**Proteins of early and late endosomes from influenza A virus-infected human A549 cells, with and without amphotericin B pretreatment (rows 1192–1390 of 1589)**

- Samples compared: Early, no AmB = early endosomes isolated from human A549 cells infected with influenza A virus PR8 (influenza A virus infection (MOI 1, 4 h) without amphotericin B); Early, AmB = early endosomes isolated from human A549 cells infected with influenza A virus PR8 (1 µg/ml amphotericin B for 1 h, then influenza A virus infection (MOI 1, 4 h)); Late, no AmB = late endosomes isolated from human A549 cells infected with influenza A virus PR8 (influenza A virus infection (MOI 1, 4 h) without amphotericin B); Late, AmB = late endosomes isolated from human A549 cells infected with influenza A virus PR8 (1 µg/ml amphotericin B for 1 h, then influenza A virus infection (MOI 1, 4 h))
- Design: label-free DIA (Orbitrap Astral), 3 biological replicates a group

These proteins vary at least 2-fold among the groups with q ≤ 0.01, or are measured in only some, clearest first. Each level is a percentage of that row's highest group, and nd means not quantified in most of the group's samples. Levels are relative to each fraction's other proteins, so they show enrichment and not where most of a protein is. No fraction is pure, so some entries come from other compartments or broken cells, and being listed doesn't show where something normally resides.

SPATS2: Early, no AmB = 100, Early, AmB = 85, Late, no AmB = 57, Late, AmB = 37; EIF3G: Early, no AmB = 68, Early, AmB = 100, Late, no AmB = 42, Late, AmB = 61; DHRS1: Early, no AmB = 44, Early, AmB = 35, Late, no AmB = 100, Late, AmB = 78; AIFM2: Early, no AmB = 54, Early, AmB = 47, Late, no AmB = 100, Late, AmB = 88; RAB11B: Early, no AmB = 49, Early, AmB = 34, Late, no AmB = 92, Late, AmB = 100; BLOC1S3: Early, no AmB = 48, Early, AmB = 52, Late, no AmB = 77, Late, AmB = 100; NEB: Early, no AmB = 28, Early, AmB = 43, Late, no AmB = 100, Late, AmB = 90; CNOT2: Early, no AmB = 88, Early, AmB = 100, Late, no AmB = 40, Late, AmB = 47; ARID4A: Early, no AmB = 100, Early, AmB = 64, Late, no AmB = 62, Late, AmB = 34; PREB: Early, no AmB = 100, Early, AmB = 70, Late, no AmB = 49, Late, AmB = 35; ADGRA3: Early, no AmB = 100, Early, AmB = 85, Late, no AmB = 56, Late, AmB = 47; RPIA: Early, no AmB = 41, Early, AmB = 45, Late, no AmB = 92, Late, AmB = 100; BYSL: Early, no AmB = 91, Early, AmB = 100, Late, no AmB = 66, Late, AmB = 41; ATP6V0A4: Early, no AmB = 48, Early, AmB = 45, Late, no AmB = 82, Late, AmB = 100; FIS1: Early, no AmB = 54, Early, AmB = 35, Late, no AmB = 81, Late, AmB = 100; RCL1: Early, no AmB = 100, Early, AmB = 87, Late, no AmB = 72, Late, AmB = 38; ACP7: Early, no AmB = 47, Early, AmB = 29, Late, no AmB = 100, Late, AmB = 77.
MTCH2: Early, no AmB = 100, Early, AmB = 74, Late, no AmB = 52, Late, AmB = 42; ATG13: Early, no AmB = 43, Early, AmB = 53, Late, no AmB = 99, Late, AmB = 100; DOCK6: Early, no AmB = 100, Early, AmB = 92, Late, no AmB = 56, Late, AmB = 43; RGPD8/RGPD5: Early, no AmB = 56, Early, AmB = 30, Late, no AmB = 100, Late, AmB = nd; PYGL: Early, no AmB = 44, Early, AmB = 56, Late, no AmB = 61, Late, AmB = 100; EXT1: Early, no AmB = 100, Early, AmB = 85, Late, no AmB = 37, Late, AmB = 28; WDR41: Early, no AmB = 31, Early, AmB = 29, Late, no AmB = 100, Late, AmB = 69; ACOT13: Early, no AmB = 46, Early, AmB = 54, Late, no AmB = 100, Late, AmB = 93; MYO15B: Early, no AmB = 84, Early, AmB = 100, Late, no AmB = 49, Late, AmB = 43; IFI35: Early, no AmB = 47, Early, AmB = 52, Late, no AmB = 98, Late, AmB = 100; ARPC5: Early, no AmB = 92, Early, AmB = 100, Late, no AmB = 57, Late, AmB = 48; C2CD2L: Early, no AmB = 100, Early, AmB = 85, Late, no AmB = 68, Late, AmB = 34; XRCC6: Early, no AmB = 100, Early, AmB = 98, Late, no AmB = 54, Late, AmB = 47; PHYH: Early, no AmB = 100, Early, AmB = 71, Late, no AmB = 49, Late, AmB = 38; LSS: Early, no AmB = 62, Early, AmB = 50, Late, no AmB = 100, Late, AmB = 80; RRBP1: Early, no AmB = 100, Early, AmB = 72, Late, no AmB = 59, Late, AmB = 44; DENND6A: Early, no AmB = 100, Early, AmB = 85, Late, no AmB = 32, Late, AmB = nd.
MAFG: Early, no AmB = 39, Early, AmB = 33, Late, no AmB = 80, Late, AmB = 100; CHST12: Early, no AmB = 100, Early, AmB = 90, Late, no AmB = 53, Late, AmB = 39; IRGQ: Early, no AmB = 46, Early, AmB = 69, Late, no AmB = 67, Late, AmB = 100; derp12: Early, no AmB = 62, Early, AmB = 45, Late, no AmB = 100, Late, AmB = 77; NCOA4: Early, no AmB = 50, Early, AmB = 58, Late, no AmB = 74, Late, AmB = 100; CCS: Early, no AmB = 49, Early, AmB = 53, Late, no AmB = 66, Late, AmB = 100; MYH2: Early, no AmB = 38, Early, AmB = 36, Late, no AmB = 100, Late, AmB = 78; TPRN: Early, no AmB = 97, Early, AmB = 100, Late, no AmB = 38, Late, AmB = 36; NSMCE4A: Early, no AmB = 32, Early, AmB = 36, Late, no AmB = 98, Late, AmB = 100; HNRNPM: Early, no AmB = 100, Early, AmB = 88, Late, no AmB = 65, Late, AmB = 44; ACTBL2: Early, no AmB = 98, Early, AmB = 100, Late, no AmB = 37, Late, AmB = 31; LZTS2: Early, no AmB = 96, Early, AmB = 100, Late, no AmB = 37, Late, AmB = 34; UBAC1: Early, no AmB = 55, Early, AmB = 31, Late, no AmB = 86, Late, AmB = 100; KLHL13: Early, no AmB = 39, Early, AmB = 38, Late, no AmB = 90, Late, AmB = 100; RPS11: Early, no AmB = 98, Early, AmB = 100, Late, no AmB = 57, Late, AmB = 41; TRAF1: Early, no AmB = 41, Early, AmB = 45, Late, no AmB = 100, Late, AmB = 79; TREX1: Early, no AmB = 100, Early, AmB = 73, Late, no AmB = 53, Late, AmB = 41.
MGAT5: Early, no AmB = 100, Early, AmB = 86, Late, no AmB = 61, Late, AmB = 43; SLC10A3: Early, no AmB = 44, Early, AmB = 40, Late, no AmB = 100, Late, AmB = 65; GRHPR: Early, no AmB = 50, Early, AmB = 61, Late, no AmB = 78, Late, AmB = 100; RCC1: Early, no AmB = 44, Early, AmB = 38, Late, no AmB = 100, Late, AmB = 76; DGAT1: Early, no AmB = 45, Early, AmB = 33, Late, no AmB = 100, Late, AmB = 62; DKK1/DKK2: Early, no AmB = 100, Early, AmB = 95, Late, no AmB = 40, Late, AmB = 41; IWS1: Early, no AmB = 94, Early, AmB = 100, Late, no AmB = 46, Late, AmB = 45; RPL29: Early, no AmB = 96, Early, AmB = 100, Late, no AmB = 37, Late, AmB = 49; RAB4B: Early, no AmB = 53, Early, AmB = 50, Late, no AmB = 94, Late, AmB = 100; DHRS3: Early, no AmB = 61, Early, AmB = 50, Late, no AmB = 100, Late, AmB = 82; YIF1A: Early, no AmB = 100, Early, AmB = 69, Late, no AmB = 45, Late, AmB = 45; EPB41L4B: Early, no AmB = 100, Early, AmB = 78, Late, no AmB = 57, Late, AmB = 46; SNX8: Early, no AmB = 100, Early, AmB = 61, Late, no AmB = 53, Late, AmB = 48; PTBP3: Early, no AmB = 100, Early, AmB = 95, Late, no AmB = 70, Late, AmB = 40; NOL12: Early, no AmB = 100, Early, AmB = 87, Late, no AmB = 35, Late, AmB = 33; C9orf72: Early, no AmB = 50, Early, AmB = 33, Late, no AmB = 88, Late, AmB = 100; LRCH3: Early, no AmB = 100, Early, AmB = 92, Late, no AmB = 46, Late, AmB = 45.
FARSB: Early, no AmB = 99, Early, AmB = 100, Late, no AmB = 49, Late, AmB = 54; NKAP: Early, no AmB = 80, Early, AmB = 100, Late, no AmB = 61, Late, AmB = 38; PEF1: Early, no AmB = 40, Early, AmB = 45, Late, no AmB = 63, Late, AmB = 100; MIPEP: Early, no AmB = 34, Early, AmB = 67, Late, no AmB = 100, Late, AmB = 72; USO1: Early, no AmB = 88, Early, AmB = 100, Late, no AmB = 49, Late, AmB = 65; DPP4: Early, no AmB = 51, Early, AmB = 44, Late, no AmB = 100, Late, AmB = 86; ZFYVE1: Early, no AmB = 45, Early, AmB = 61, Late, no AmB = 94, Late, AmB = 100; NHS: Early, no AmB = 100, Early, AmB = 90, Late, no AmB = 50, Late, AmB = 50; TSPAN7: Early, no AmB = nd, Early, AmB = 35, Late, no AmB = 95, Late, AmB = 100; ALDH5A1: Early, no AmB = 42, Early, AmB = 43, Late, no AmB = 69, Late, AmB = 100; DDX10: Early, no AmB = 100, Early, AmB = 81, Late, no AmB = 42, Late, AmB = 45; ESF1: Early, no AmB = 87, Early, AmB = 100, Late, no AmB = 55, Late, AmB = 33; GLT8D1: Early, no AmB = 100, Early, AmB = 84, Late, no AmB = 59, Late, AmB = 40; BAG5: Early, no AmB = 50, Early, AmB = 49, Late, no AmB = 88, Late, AmB = 100; DKC1: Early, no AmB = 100, Early, AmB = 96, Late, no AmB = 45, Late, AmB = 44; KIAA0319L: Early, no AmB = 55, Early, AmB = 48, Late, no AmB = 100, Late, AmB = 74; CORO2A: Early, no AmB = 97, Early, AmB = 100, Late, no AmB = 49, Late, AmB = 40.
SLC25A5: Early, no AmB = 45, Early, AmB = 41, Late, no AmB = 100, Late, AmB = 66; BCORL1: Early, no AmB = 33, Early, AmB = 38, Late, no AmB = 100, Late, AmB = 87; SMARCA5: Early, no AmB = 41, Early, AmB = 39, Late, no AmB = 100, Late, AmB = 70; DSCC1: Early, no AmB = 84, Early, AmB = 100, Late, no AmB = 34, Late, AmB = 44; LOXL2: Early, no AmB = 100, Early, AmB = 78, Late, no AmB = 46, Late, AmB = 47; PLAAT3: Early, no AmB = 31, Early, AmB = 37, Late, no AmB = 100, Late, AmB = 62; XPNPEP3: Early, no AmB = 54, Early, AmB = 49, Late, no AmB = 98, Late, AmB = 100; ZNF593: Early, no AmB = 95, Early, AmB = 100, Late, no AmB = 49, Late, AmB = 32; RPL21: Early, no AmB = 100, Early, AmB = 86, Late, no AmB = 51, Late, AmB = 45; ALDH3A1: Early, no AmB = 42, Early, AmB = 51, Late, no AmB = 82, Late, AmB = 100; PPAT: Early, no AmB = 50, Early, AmB = 48, Late, no AmB = 84, Late, AmB = 100; AKAP9: Early, no AmB = 97, Early, AmB = 100, Late, no AmB = 45, Late, AmB = 45; KIAA2013: Early, no AmB = 100, Early, AmB = 84, Late, no AmB = 45, Late, AmB = 42; SRSF6: Early, no AmB = 100, Early, AmB = 90, Late, no AmB = 43, Late, AmB = 44; EPS15: Early, no AmB = 100, Early, AmB = 98, Late, no AmB = 49, Late, AmB = 68; AKAP1: Early, no AmB = 100, Early, AmB = 67, Late, no AmB = 54, Late, AmB = 43; WDR3: Early, no AmB = 100, Early, AmB = 76, Late, no AmB = 58, Late, AmB = 35.
PSAT1: Early, no AmB = 49, Early, AmB = 62, Late, no AmB = 85, Late, AmB = 100; ITPR1: Early, no AmB = 100, Early, AmB = 81, Late, no AmB = 55, Late, AmB = 42; RIGI: Early, no AmB = 39, Early, AmB = 69, Late, no AmB = 87, Late, AmB = 100; GPR108: Early, no AmB = 52, Early, AmB = 44, Late, no AmB = 100, Late, AmB = 68; NUSAP1: Early, no AmB = 98, Early, AmB = 100, Late, no AmB = 57, Late, AmB = 41; LGMN: Early, no AmB = 61, Early, AmB = 47, Late, no AmB = 100, Late, AmB = 94; SEC61B: Early, no AmB = 100, Early, AmB = 69, Late, no AmB = 65, Late, AmB = 48; STX3: Early, no AmB = 48, Early, AmB = 47, Late, no AmB = 100, Late, AmB = 92; PEX3: Early, no AmB = 100, Early, AmB = 95, Late, no AmB = 32, Late, AmB = 49; NDUFAF2: Early, no AmB = 51, Early, AmB = 38, Late, no AmB = 100, Late, AmB = 85; MINK1: Early, no AmB = 100, Early, AmB = 96, Late, no AmB = 54, Late, AmB = 49; SLC36A4: Early, no AmB = 58, Early, AmB = 45, Late, no AmB = 87, Late, AmB = 100; PCDHA4: Early, no AmB = 91, Early, AmB = 100, Late, no AmB = 48, Late, AmB = 58; PEX6: Early, no AmB = 100, Early, AmB = 83, Late, no AmB = 46, Late, AmB = 57; GCNT1: Early, no AmB = 100, Early, AmB = 90, Late, no AmB = 41, Late, AmB = 38; TOP2B: Early, no AmB = 45, Early, AmB = 40, Late, no AmB = 100, Late, AmB = 74; GATAD2B: Early, no AmB = 49, Early, AmB = 44, Late, no AmB = 100, Late, AmB = 100.
CCDC47: Early, no AmB = 100, Early, AmB = 75, Late, no AmB = 56, Late, AmB = 46; EMC4: Early, no AmB = 100, Early, AmB = 69, Late, no AmB = 51, Late, AmB = 45; EMC3: Early, no AmB = 100, Early, AmB = 78, Late, no AmB = 60, Late, AmB = 49; CD47: Early, no AmB = 42, Early, AmB = 42, Late, no AmB = 98, Late, AmB = 100; SEPTIN10: Early, no AmB = 100, Early, AmB = 93, Late, no AmB = 60, Late, AmB = 44; ARHGAP32: Early, no AmB = 100, Early, AmB = 100, Late, no AmB = 64, Late, AmB = 46; STK38: Early, no AmB = 34, Early, AmB = 42, Late, no AmB = 79, Late, AmB = 100; PARD6B: Early, no AmB = 100, Early, AmB = 89, Late, no AmB = 46, Late, AmB = 58; PPP1R12C: Early, no AmB = 100, Early, AmB = 95, Late, no AmB = 58, Late, AmB = 48; HINT2: Early, no AmB = 37, Early, AmB = 49, Late, no AmB = 88, Late, AmB = 100; EWSR1: Early, no AmB = 89, Early, AmB = 100, Late, no AmB = 52, Late, AmB = 47; COG4: Early, no AmB = 73, Early, AmB = 100, Late, no AmB = 47, Late, AmB = 57; RBBP9: Early, no AmB = 37, Early, AmB = 57, Late, no AmB = 93, Late, AmB = 100; SFSWAP: Early, no AmB = 100, Early, AmB = 90, Late, no AmB = 59, Late, AmB = 32; TDRKH: Early, no AmB = 100, Early, AmB = 72, Late, no AmB = 48, Late, AmB = 40; SLC35A2: Early, no AmB = 100, Early, AmB = 92, Late, no AmB = 55, Late, AmB = 44; ARPC1B: Early, no AmB = 100, Early, AmB = 91, Late, no AmB = 73, Late, AmB = 50.
TMEM214: Early, no AmB = 100, Early, AmB = 78, Late, no AmB = 54, Late, AmB = 47; ZNF512: Early, no AmB = 43, Early, AmB = 36, Late, no AmB = 100, Late, AmB = 59; OSBPL5: Early, no AmB = 100, Early, AmB = 75, Late, no AmB = 47, Late, AmB = 48; PRKACA: Early, no AmB = 100, Early, AmB = 88, Late, no AmB = 36, Late, AmB = 72; UBL3: Early, no AmB = 48, Early, AmB = 49, Late, no AmB = 68, Late, AmB = 100; HMGA1: Early, no AmB = 54, Early, AmB = 45, Late, no AmB = 100, Late, AmB = 86; FAM3A: Early, no AmB = 100, Early, AmB = 89, Late, no AmB = 50, Late, AmB = 48; TOP2A: Early, no AmB = 48, Early, AmB = 50, Late, no AmB = 100, Late, AmB = 93; AP2S1: Early, no AmB = 100, Early, AmB = 87, Late, no AmB = 40, Late, AmB = 35; WASH3P/WASH2P: Early, no AmB = 85, Early, AmB = 89, Late, no AmB = 100, Late, AmB = 40; CNKSR2: Early, no AmB = 100, Early, AmB = 92, Late, no AmB = 55, Late, AmB = 39; CAPNS1: Early, no AmB = 47, Early, AmB = 64, Late, no AmB = 84, Late, AmB = 100; SELENOS: Early, no AmB = 100, Early, AmB = 74, Late, no AmB = 57, Late, AmB = 41; HEL-176: Early, no AmB = 100, Early, AmB = 85, Late, no AmB = 41, Late, AmB = 37; INAVA: Early, no AmB = 100, Early, AmB = 97, Late, no AmB = 44, Late, AmB = 63; PDGFD: Early, no AmB = 100, Early, AmB = 87, Late, no AmB = 63, Late, AmB = 38; RPP38: Early, no AmB = 100, Early, AmB = 95, Late, no AmB = 43, Late, AmB = 40.
NAA35: Early, no AmB = 88, Early, AmB = 100, Late, no AmB = 40, Late, AmB = 65; DHX37: Early, no AmB = 100, Early, AmB = 89, Late, no AmB = 53, Late, AmB = 49; BSCL2: Early, no AmB = 44, Early, AmB = 38, Late, no AmB = 92, Late, AmB = 100; EPB41L5: Early, no AmB = 100, Early, AmB = 81, Late, no AmB = 50, Late, AmB = 46; GTF3C2: Early, no AmB = 48, Early, AmB = 41, Late, no AmB = 64, Late, AmB = 100; BAZ1B: Early, no AmB = 47, Early, AmB = 55, Late, no AmB = 100, Late, AmB = 84; QTRT1: Early, no AmB = 49, Early, AmB = 62, Late, no AmB = 74, Late, AmB = 100; SLC25A36: Early, no AmB = 35, Early, AmB = 69, Late, no AmB = 100, Late, AmB = 88; MYH6: Early, no AmB = 35, Early, AmB = 37, Late, no AmB = 100, Late, AmB = 84; MROH1: Early, no AmB = 46, Early, AmB = 38, Late, no AmB = 96, Late, AmB = 100; MEAK7: Early, no AmB = 50, Early, AmB = 58, Late, no AmB = 85, Late, AmB = 100; RBKS: Early, no AmB = 44, Early, AmB = 59, Late, no AmB = 90, Late, AmB = 100; DOCK4: Early, no AmB = 100, Early, AmB = 84, Late, no AmB = 53, Late, AmB = 48; SRSF7: Early, no AmB = 100, Early, AmB = 96, Late, no AmB = 60, Late, AmB = 46; NUMA1: Early, no AmB = 53, Early, AmB = 46, Late, no AmB = 100, Late, AmB = 87; TAPT1: Early, no AmB = 100, Early, AmB = 83, Late, no AmB = 60, Late, AmB = 48; PLAU: Early, no AmB = 100, Early, AmB = 83, Late, no AmB = 57, Late, AmB = 50.
RACGAP1: Early, no AmB = 56, Early, AmB = 48, Late, no AmB = 100, Late, AmB = 94; WDR55: Early, no AmB = 100, Early, AmB = 94, Late, no AmB = 51, Late, AmB = 44; MKI67: Early, no AmB = 49, Early, AmB = 48, Late, no AmB = 100, Late, AmB = 87; BTD: Early, no AmB = 48, Early, AmB = 40, Late, no AmB = 100, Late, AmB = 74; SMPD3: Early, no AmB = 34, Early, AmB = 47, Late, no AmB = 76, Late, AmB = 100; DNAJC8: Early, no AmB = 89, Early, AmB = 100, Late, no AmB = 65, Late, AmB = 45; SRPK1: Early, no AmB = 88, Early, AmB = 100, Late, no AmB = 51, Late, AmB = 46; GDAP1: Early, no AmB = 100, Early, AmB = 73, Late, no AmB = 59, Late, AmB = 48; FCGBP: Early, no AmB = 39, Early, AmB = 41, Late, no AmB = 93, Late, AmB = 100; COCH: Early, no AmB = 100, Early, AmB = 73, Late, no AmB = 64, Late, AmB = 45; RAP2A: Early, no AmB = 43, Early, AmB = 45, Late, no AmB = 100, Late, AmB = 98; B4E162 (6-phosphofructokinase type A): Early, no AmB = 36, Early, AmB = 45, Late, no AmB = 100, Late, AmB = 86; CYTH3: Early, no AmB = 100, Early, AmB = 95, Late, no AmB = 44, Late, AmB = 63; HTRA2: Early, no AmB = 100, Early, AmB = 78, Late, no AmB = 56, Late, AmB = 48; BUD23: Early, no AmB = 95, Early, AmB = 100, Late, no AmB = 42, Late, AmB = 47; FAT4: Early, no AmB = 100, Early, AmB = 92, Late, no AmB = 44, Late, AmB = 53; SRSF9: Early, no AmB = 100, Early, AmB = 78, Late, no AmB = 57, Late, AmB = 40.
HECW1: Early, no AmB = 100, Early, AmB = 88, Late, no AmB = 49, Late, AmB = 40; ELP5: Early, no AmB = 37, Early, AmB = 56, Late, no AmB = 100, Late, AmB = 93; PEX14: Early, no AmB = 100, Early, AmB = 74, Late, no AmB = 58, Late, AmB = 43; WASHC2C: Early, no AmB = 100, Early, AmB = 72, Late, no AmB = 67, Late, AmB = 49; STIM2: Early, no AmB = 100, Early, AmB = 90, Late, no AmB = 52, Late, AmB = 49; ADD3: Early, no AmB = 100, Early, AmB = 99, Late, no AmB = 49, Late, AmB = 50; RPP30: Early, no AmB = 100, Early, AmB = 88, Late, no AmB = 48, Late, AmB = 50; PIGG: Early, no AmB = 100, Early, AmB = 97, Late, no AmB = 52, Late, AmB = 48; PXMP2: Early, no AmB = 100, Early, AmB = 80, Late, no AmB = 55, Late, AmB = 50; KANK1: Early, no AmB = 100, Early, AmB = 99, Late, no AmB = 58, Late, AmB = 50; DNAH5: Early, no AmB = 51, Early, AmB = 44, Late, no AmB = 83, Late, AmB = 100; RPL9: Early, no AmB = 100, Early, AmB = 88, Late, no AmB = 57, Late, AmB = 41.